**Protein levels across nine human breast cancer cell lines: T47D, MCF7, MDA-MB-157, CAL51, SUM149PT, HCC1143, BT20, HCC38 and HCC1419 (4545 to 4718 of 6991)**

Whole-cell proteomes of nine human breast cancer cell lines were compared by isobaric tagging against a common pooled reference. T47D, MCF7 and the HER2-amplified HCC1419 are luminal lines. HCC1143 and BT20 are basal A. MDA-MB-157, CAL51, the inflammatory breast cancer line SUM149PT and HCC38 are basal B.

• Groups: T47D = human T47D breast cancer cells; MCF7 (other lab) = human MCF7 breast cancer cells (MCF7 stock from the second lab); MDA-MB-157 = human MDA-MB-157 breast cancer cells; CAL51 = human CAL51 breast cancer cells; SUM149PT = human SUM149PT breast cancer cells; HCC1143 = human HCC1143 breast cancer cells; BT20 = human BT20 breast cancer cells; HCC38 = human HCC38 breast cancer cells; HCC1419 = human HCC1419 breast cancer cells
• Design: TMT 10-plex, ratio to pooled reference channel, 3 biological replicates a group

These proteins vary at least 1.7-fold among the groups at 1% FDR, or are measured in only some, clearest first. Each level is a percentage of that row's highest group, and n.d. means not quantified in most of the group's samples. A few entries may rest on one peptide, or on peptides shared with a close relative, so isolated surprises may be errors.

symbol	protein name	T47D	MCF7 (other lab)	MDA-MB-157	CAL51	SUM149PT	HCC1143	BT20	HCC38	HCC1419
RAP2A	Ras-related protein Rap-2a	61	39	100	45	50	48	47	46	57
TMEM87A	Transmembrane protein 87A	71	62	67	54	77	49	74	68	100
SAR1B	Small COPII coat GTPase SAR1B	90	100	78	53	57	55	69	83	91
LASP1	LIM and SH3 domain protein 1	96	52	90	82	78	60	100	81	89
SMPD2	Sphingomyelin phosphodiesterase 2	59	66	43	67	45	47	97	49	100
SPDEF	SAM pointed domain-containing Ets transcription factor	96	84	37	28	37	44	28	28	100
CCDC32	Coiled-coil domain-containing protein 32	36	60	49	87	37	39	100	53	47
USO1	General vesicular transport factor p115	69	51	76	66	89	68	64	74	100
RAP1B	Ras-related protein Rap-1b	58	67	69	61	60	100	63	92	51
NUMBL	Numb-like protein	50	54	60	62	53	100	96	58	49
RBBP9	Serine hydrolase RBBP9	86	68	67	48	83	64	49	90	100
CTDSPL2	CTD small phosphatase-like protein 2	68	68	61	100	99	78	68	59	48
CADM4	Cell adhesion molecule 4	70	76	47	100	45	96	45	57	55
GATD3	Glutamine amidotransferase-like class 1 domain-containing protein 3, mitochondrial	86	80	100	48	60	77	56	49	98
GCFC2	Intron Large complex component GCFC2	43	64	64	87	73	100	70	78	73
MTHFR	Methylenetetrahydrofolate reductase (NADPH)	76	50	61	54	42	45	44	61	100
HADHA	Trifunctional enzyme subunit alpha, mitochondrial	70	92	100	62	56	53	72	78	94
AUH	Methylglutaconyl-CoA hydratase, mitochondrial	59	60	64	66	66	50	42	56	100
ABI1	Abl interactor 1	61	63	53	60	77	100	95	85	83
CRELD2	Protein disulfide isomerase CRELD2	56	63	83	76	55	97	56	100	43
ELP4	Elongator complex protein 4	100	59	62	70	60	60	64	48	51
SMAD4	Mothers against decapentaplegic homolog 4	67	50	67	88	100	53	52	59	49
LYPLA1	Acyl-protein thioesterase 1	100	69	72	59	53	78	96	60	90
MMS22L	Protein MMS22-like	59	62	56	100	70	67	72	64	50
TBC1D2B	TBC1 domain family member 2B	51	67	63	50	91	71	100	73	52
TIGD2	Tigger transposable element-derived protein 2	70	56	39	75	100	66	86	53	41
ZDHHC4	Palmitoyltransferase ZDHHC4	66	82	36	24	49	80	51	52	100
CCDC14	Coiled-coil domain-containing protein 14	93	77	74	100	79	78	66	98	44
ZC3H18	Zinc finger CCCH domain-containing protein 18	69	76	50	63	100	65	73	72	58
GAS2L1	GAS2-like protein 1	54	46	75	55	54	100	51	44	45
NVL	Nuclear valosin-containing protein-like	64	58	70	84	100	52	67	72	90
EEFSEC	Selenocysteine-specific elongation factor	76	77	64	75	49	78	100	50	87
CNPY4	Protein canopy homolog 4	78	62	100	80	48	57	43	55	86
IPO8	Importin-8	100	61	55	77	76	68	70	69	50
TTC5	Tetratricopeptide repeat protein 5	49	95	50	82	52	100	55	71	56
DUSP3	Dual specificity protein phosphatase 3	100	52	69	55	58	60	82	74	57
IL27RA	Interleukin-27 receptor subunit alpha	39	44	39	32	100	75	55	48	34
DCUN1D5	DCN1-like protein 5	92	45	88	100	89	75	85	96	45
PTAR1	Protein prenyltransferase alpha subunit repeat-containing protein 1	48	51	42	100	43	69	54	69	44
MIDEAS	Mitotic deacetylase-associated SANT domain protein	65	100	73	52	61	71	53	59	76
KIF5B	Kinesin-1 heavy chain	51	68	71	55	75	100	72	82	68
AKAP13	A-kinase anchor protein 13	54	78	100	58	81	62	100	75	55
ADAM8	Disintegrin and metalloproteinase domain-containing protein 8	13	12	14	11	100	14	20	14	15
PLEKHH3	Pleckstrin homology domain-containing family H member 3	100	69	69	54	51	44	48	53	65
TTLL12	Tubulin--tyrosine ligase-like protein 12	67	51	74	78	72	94	77	100	80
MOV10	Helicase MOV-10	59	69	68	92	63	51	100	68	72
USP9X	Ubiquitin carboxyl-terminal hydrolase 9X	65	51	100	66	70	54	59	56	71
IRAK4	Interleukin-1 receptor-associated kinase 4	100	65	55	52	54	62	51	65	84
TCAF1	TRPM8 channel-associated factor 1	100	98	71	94	52	83	68	54	74
TMED4	Transmembrane emp24 domain-containing protein 4	93	72	64	53	53	66	69	51	100
AKAP8L	A-kinase anchor protein 8-like	49	59	61	55	60	100	55	59	62
GPRIN2	G protein regulated inducer of neurite outgrowth 2	25	25	29	33	28	48	34	100	39
COG1	Conserved oligomeric Golgi complex subunit 1	83	87	57	57	53	60	62	72	100
PAPSS1	Bifunctional 3'-phosphoadenosine 5'-phosphosulfate synthase 1	58	66	59	74	100	51	56	56	51
SDF2	Stromal cell-derived factor 2	100	66	84	50	64	50	78	92	88
PPDPF	Pancreatic progenitor cell differentiation and proliferation factor	89	100	92	47	41	25	25	25	44
CALCOCO1	Calcium-binding and coiled-coil domain-containing protein 1	71	67	64	47	51	50	92	100	58
TRAF5	TNF receptor-associated factor 5	41	68	91	100	54	64	46	59	59
ZMYM5	Zinc finger MYM-type protein 5	57	61	33	68	66	70	100	61	86
SLC9A8	Sodium/hydrogen exchanger 8	77	55	52	47	64	47	63	60	100
UFSP2	Ufm1-specific protease 2	71	55	69	62	73	48	60	67	100
ZC3H10	Zinc finger CCCH domain-containing protein 10	100	67	59	83	47	47	30	51	50
MT-CO3	Cytochrome c oxidase subunit 3	71	64	38	59	50	49	39	35	100
EXOSC8	Exosome complex component RRP43	79	73	57	100	85	68	74	75	51
RAB10	Ras-related protein Rab-10	54	81	78	58	58	68	99	59	100
HP1BP3	Heterochromatin protein 1-binding protein 3	62	78	100	59	77	72	51	64	65
TFG	Protein TFG	61	53	55	53	67	71	100	52	60
UBE2V2	Ubiquitin-conjugating enzyme E2 variant 2	100	73	88	68	66	68	51	76	60
ENTPD6	Ectonucleoside triphosphate diphosphohydrolase 6	89	74	69	72	71	65	45	100	86
ATP1B3	Sodium/potassium-transporting ATPase subunit beta-3	59	49	62	70	59	64	81	100	59
ZNF609	Zinc finger protein 609	62	100	64	55	55	58	62	51	71
PAIP2B	Polyadenylate-binding protein-interacting protein 2B	100	79	49	43	52	54	49	38	79
TIMM17B	Mitochondrial import inner membrane translocase subunit Tim17-B	100	83	77	92	89	61	70	45	87
TXLNG	Gamma-taxilin	85	67	66	100	84	53	58	57	55
B3GALT6	Beta-1,3-galactosyltransferase 6	65	80	100	79	43	60	55	61	51
CENPK	Centromere protein K	71	64	53	100	57	65	55	61	41
RMDN3	Regulator of microtubule dynamics protein 3	100	80	82	65	83	66	74	85	48
PTPA	Serine/threonine-protein phosphatase 2A activator	83	85	65	54	59	69	90	54	100
MPND	MPN domain-containing protein	35	100	35	53	49	47	42	48	53
DNMT1	DNA (cytosine-5)-methyltransferase 1	57	91	73	94	75	71	71	100	53
SH3YL1	SH3 domain-containing YSC84-like protein 1	100	65	37	36	64	94	37	80	34
NUMA1	Nuclear mitotic apparatus protein 1	83	87	58	58	65	54	62	54	100
CFDP1	Craniofacial development protein 1	97	100	72	79	56	63	72	73	53
YIPF4	Protein YIPF4	63	82	58	52	60	60	86	74	100
RIMKLB	Beta-citrylglutamate synthase B	29	38	37	100	50	55	38	51	36
PHF20L1	PHD finger protein 20-like protein 1	78	91	87	100	77	82	68	50	54
STK3	Serine/threonine-protein kinase 3	51	59	54	54	100	75	100	73	63
ELK1	ETS domain-containing protein Elk-1	77	59	100	55	92	44	49	50	54
CASP1	Caspase-1	53	23	71	34	73	48	55	100	37
HADHB	Trifunctional enzyme subunit beta, mitochondrial	71	89	100	61	56	53	70	71	90
TERF2IP	Telomeric repeat-binding factor 2-interacting protein 1	85	100	64	62	76	53	85	94	59
PITPNB	Phosphatidylinositol transfer protein beta isoform	52	55	80	77	66	100	76	69	61
CTSF	Cathepsin F	100	20	54	28	39	31	28	32	30
BACH1	Transcription regulator protein BACH1	74	49	90	100	79	68	77	75	60
CCDC86	Coiled-coil domain-containing protein 86	82	81	71	100	77	66	69	92	48
SMNDC1	Survival of motor neuron-related-splicing factor 30	72	74	73	77	100	72	57	56	51
ARMC6	Armadillo repeat-containing protein 6	51	67	100	74	66	65	75	56	60
COL2A1	Collagen alpha-1(II) chain	30	29	100	98	48	53	57	53	28
MAN2B1	Lysosomal alpha-mannosidase	64	51	75	54	60	60	68	56	100
TTK	Dual specificity protein kinase TTK	56	57	100	66	96	82	85	58	52
RUFY2	RUN and FYVE domain-containing protein 2	88	64	59	51	71	80	73	100	61
CCPG1	Cell cycle progression protein 1	89	62	92	77	47	77	54	100	51
ALKBH2	DNA oxidative demethylase ALKBH2	52	57	52	100	39	69	43	63	42
MFSD8	Major facilitator superfamily domain-containing protein 8	42	54	38	64	39	50	55	68	100
HMGB1	High mobility group protein B1	66	100	53	71	67	80	97	79	59
PPIP5K2	Inositol hexakisphosphate and diphosphoinositol-pentakisphosphate kinase 2	89	68	70	100	68	72	71	51	77
RDX	Radixin	81	100	61	75	53	55	88	66	57
OTUD6B	Deubiquitinase OTUD6B	80	74	48	54	72	79	60	82	100
RHOT2	Mitochondrial Rho GTPase 2	86	92	62	60	52	47	62	67	100
ROMO1	Reactive oxygen species modulator 1	99	60	63	53	100	45	54	39	59
SLC67A1	Solute carrier family 67 member A1	39	57	100	30	49	55	75	43	35
TMED2	Transmembrane emp24 domain-containing protein 2	100	80	74	58	52	65	61	76	80
UBR3	E3 ubiquitin-protein ligase UBR3	73	80	80	72	80	60	50	72	100
SPIN4	spindlin family, member 4	48	43	26	35	51	100	31	45	25
ATG4B	Cysteine protease ATG4B	50	73	70	87	52	61	100	94	62
SHC1	SHC-transforming protein 1	80	51	60	53	57	74	100	70	47
TBC1D4	TBC1 domain family member 4	53	50	58	83	67	100	71	51	87
MRTO4	mRNA turnover protein 4 homolog	67	74	69	100	86	64	69	81	51
COL7A1	Collagen alpha-1(VII) chain	33	34	78	40	100	39	47	56	40
PIGM	GPI alpha-1,4-mannosyltransferase I, catalytic subunit	100	69	54	43	47	63	59	86	84
HECTD1	E3 ubiquitin-protein ligase HECTD1	71	68	75	90	65	61	58	100	52
MMP15	Matrix metalloproteinase-15	42	72	40	83	61	43	100	41	45
AHCYL2	Adenosylhomocysteinase 3	47	48	47	49	55	62	61	53	100
MACC1	Metastasis-associated in colon cancer protein 1	64	56	34	35	100	50	56	41	100
KLF8	Krueppel-like factor 8	77	35	70	51	41	84	100	60	78
TUT1	Speckle targeted PIP5K1A-regulated poly(A) polymerase	100	59	53	71	65	50	46	87	52
DNAJA1	DnaJ homolog subfamily A member 1	51	71	66	100	68	61	78	71	58
TRAPPC10	Trafficking protein particle complex subunit 10	81	100	76	62	71	89	72	52	86
BTBD2	BTB/POZ domain-containing protein 2	75	76	82	89	55	54	46	49	100
TRAFD1	TRAF-type zinc finger domain-containing protein 1	70	100	55	66	50	50	54	66	53
MGME1	Mitochondrial genome maintenance exonuclease 1	87	95	82	77	100	52	55	66	66
GMNN	Geminin	53	58	74	100	74	50	63	75	40
ATP2B1	Plasma membrane calcium-transporting ATPase 1	69	100	86	69	69	75	52	87	64
NHERF2	Na(+)/H(+) exchange regulatory cofactor NHE-RF2	88	64	73	73	59	55	47	52	100
NDUFAF2	NADH dehydrogenase [ubiquinone] 1 alpha subcomplex assembly factor 2	100	79	87	94	52	51	44	62	74
RHBDF1	Inactive rhomboid protein 1	100	59	62	49	50	49	64	45	77
RUVBL1	RuvB-like 1	83	65	58	67	55	79	87	100	54
CHID1	Chitinase domain-containing protein 1	52	84	99	100	56	56	63	71	49
PCGF3	Polycomb group RING finger protein 3	67	100	81	50	62	55	77	62	93
PAN2	PAN2-PAN3 deadenylation complex catalytic subunit PAN2	100	91	72	72	65	67	55	51	66
CCDC186	Coiled-coil domain-containing protein 186	74	88	53	61	83	95	72	67	100
CHKA	Choline kinase alpha	83	78	51	100	54	56	77	75	95
HIBCH	3-hydroxyisobutyryl-CoA hydrolase, mitochondrial	85	54	55	85	60	54	74	70	100
NSD3	Histone-lysine N-methyltransferase NSD3	76	52	66	71	61	57	58	100	57
TRIM22	E3 ubiquitin-protein ligase TRIM22	27	30	57	100	31	39	36	41	31
FBXO30	F-box only protein 30	51	51	71	84	85	80	100	91	66
RBIS	Ribosomal biogenesis factor	100	56	68	71	71	71	51	63	56
WDSUB1	WD repeat, SAM and U-box domain-containing protein 1	61	70	52	82	100	58	79	44	86
MSH3	DNA mismatch repair protein Msh3	100	79	64	95	53	63	60	59	64
IBTK	Inhibitor of Bruton tyrosine kinase	89	70	66	59	64	58	61	51	100
ATG5	Autophagy protein 5	45	65	71	58	55	50	90	76	100
YIPF3	Protein YIPF3	64	79	63	50	59	61	73	64	100
ADAP1	Arf-GAP with dual PH domain-containing protein 1	70	100	44	41	48	41	83	52	43
C1orf43	Protein C1orf43	79	59	49	48	55	51	51	51	100
DUSP16	Dual specificity protein phosphatase 16	50	47	46	44	88	58	100	48	91
HDGF	Hepatoma-derived growth factor	71	73	54	52	100	77	77	66	84
IDE	Insulin-degrading enzyme	100	99	71	72	53	66	58	66	74
ATP6V1A	V-type proton ATPase catalytic subunit A	100	59	54	59	66	61	89	62	89
AGGF1	Angiogenic factor with G patch and FHA domains 1	100	91	66	79	53	50	64	53	54
LNX2	Ligand of Numb protein X 2	56	80	46	67	72	76	83	71	100
WDR7	WD repeat-containing protein 7	94	71	56	73	70	67	52	71	100
PIK3C3	Phosphatidylinositol 3-kinase catalytic subunit type 3	90	53	59	64	81	73	57	100	71
POLR1E	DNA-directed RNA polymerase I subunit RPA49	65	73	52	87	57	100	84	65	55
ISCA1	Iron-sulfur cluster assembly 1 homolog, mitochondrial	54	100	92	74	73	89	53	88	46
MON1B	Vacuolar fusion protein MON1 homolog B	67	81	50	52	100	64	100	66	59
CDCA8	Borealin	57	61	69	88	100	76	70	73	49
SULF1	Extracellular sulfatase Sulf-1	35	100	22	48	21	28	16	25	23
STMN3	Stathmin-3	41	100	81	54	80	76	49	49	52
PKN2	Serine/threonine-protein kinase N2	68	52	78	87	91	79	77	100	83
FNTB	Protein farnesyltransferase subunit beta	97	46	76	84	80	89	96	100	88
CHAF1B	Chromatin assembly factor 1 subunit B	55	56	79	100	74	72	73	60	52
ZC3H12C	Probable ribonuclease ZC3H12C	48	38	74	62	100	47	95	66	36
CAMK2G	Calcium/calmodulin-dependent protein kinase type II subunit gamma	82	53	85	47	60	57	100	69	67
MAPK7	Mitogen-activated protein kinase 7	61	48	100	57	61	78	86	56	69